**Protein levels in mouse small intestinal crypts under ad libitum feeding, dietary restriction and re-feeding**

Young mice were fed freely, placed on a short period of dietary restriction, or restricted and then re-fed, and crypts were isolated from the small intestine for proteome measurement. Dietary restriction shifts the gut towards fatty acid oxidation and ketone body production, in part through the PPARα nuclear receptor, and the study examines how such diet changes affect intestinal stem cell behaviour.

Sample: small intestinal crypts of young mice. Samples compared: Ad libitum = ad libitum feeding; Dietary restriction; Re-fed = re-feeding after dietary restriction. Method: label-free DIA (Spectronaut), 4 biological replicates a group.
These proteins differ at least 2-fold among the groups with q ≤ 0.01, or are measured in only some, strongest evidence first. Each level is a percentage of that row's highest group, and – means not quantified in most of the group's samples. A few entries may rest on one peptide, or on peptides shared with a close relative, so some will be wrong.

Acot2: Ad libitum = 14, Dietary restriction = 100, Re-fed = 26; Cyp3a11: Ad libitum = 27, Dietary restriction = 100, Re-fed = 18; Aldh1a7: Ad libitum = 17, Dietary restriction = 100, Re-fed = 32; Slc5a12: Ad libitum = 34, Dietary restriction = 100, Re-fed = 20; Gstm6: Ad libitum = 24, Dietary restriction = 100, Re-fed = 22; Cyp2d11: Ad libitum = 27, Dietary restriction = 100, Re-fed = 31; Nos1ap: Ad libitum = 84, Dietary restriction = 100, Re-fed = 26; Cyp4b1: Ad libitum = 33, Dietary restriction = 100, Re-fed = 28; Ces1e: Ad libitum = 31, Dietary restriction = 100, Re-fed = 49; Mme: Ad libitum = 52, Dietary restriction = 100, Re-fed = 32; Cd36: Ad libitum = 46, Dietary restriction = 100, Re-fed = 32; Ms4a10: Ad libitum = 39, Dietary restriction = 100, Re-fed = 32; Apoa4: Ad libitum = 40, Dietary restriction = 100, Re-fed = 34; Aldh1a1: Ad libitum = 35, Dietary restriction = 100, Re-fed = 39; Hmg20a: Ad libitum = 100, Dietary restriction = 36, Re-fed = 96.
Enpp3: Ad libitum = 51, Dietary restriction = 100, Re-fed = 35; Slc5a11: Ad libitum = 54, Dietary restriction = 100, Re-fed = 37; Nat8: Ad libitum = 44, Dietary restriction = 100, Re-fed = 41; Hpgd: Ad libitum = 42, Dietary restriction = 100, Re-fed = 39; Abcc2: Ad libitum = 48, Dietary restriction = 100, Re-fed = 40; Dhrs1: Ad libitum = 50, Dietary restriction = 100, Re-fed = 40; Cit: Ad libitum = 50, Dietary restriction = 100, Re-fed = 40; Slc15a1: Ad libitum = 54, Dietary restriction = 100, Re-fed = 40; Iap: Ad libitum = 47, Dietary restriction = 100, Re-fed = 43; Akr1b7: Ad libitum = 43, Dietary restriction = 100, Re-fed = 46; Arg2: Ad libitum = 58, Dietary restriction = 100, Re-fed = 43; Cir1: Ad libitum = 43, Dietary restriction = 100, Re-fed = 46; Abcg2: Ad libitum = 44, Dietary restriction = 100, Re-fed = 49; Slc6a19: Ad libitum = 43, Dietary restriction = 100, Re-fed = 45; Ugt2a3: Ad libitum = 64, Dietary restriction = 100, Re-fed = 44.
Abcb1a: Ad libitum = 45, Dietary restriction = 100, Re-fed = 47; Ces1d: Ad libitum = 60, Dietary restriction = 100, Re-fed = 48; Slc13a2: Ad libitum = 53, Dietary restriction = 100, Re-fed = 46; Por: Ad libitum = 48, Dietary restriction = 100, Re-fed = 51; Abcg8: Ad libitum = 52, Dietary restriction = 100, Re-fed = 49; Cobl: Ad libitum = 48, Dietary restriction = 100, Re-fed = 48; Maoa: Ad libitum = 55, Dietary restriction = 100, Re-fed = 49; Acsl5: Ad libitum = 56, Dietary restriction = 100, Re-fed = 49.

Most of the proteins that vary peak under dietary restriction and return close to fed levels after re-feeding; they include the PPARα target Acot2, Cd36, Acsl5 and cytochrome P450 enzymes such as Cyp4b1 and Cyp3a11, consistent with a fasting-induced shift to lipid handling and detoxification. Many are brush-border or absorptive-enterocyte proteins such as Slc15a1, Slc6a19, Mme and intestinal alkaline phosphatase, so part of the change may come from differentiated enterocyte material in the crypt preparations rather than from stem or progenitor cells alone.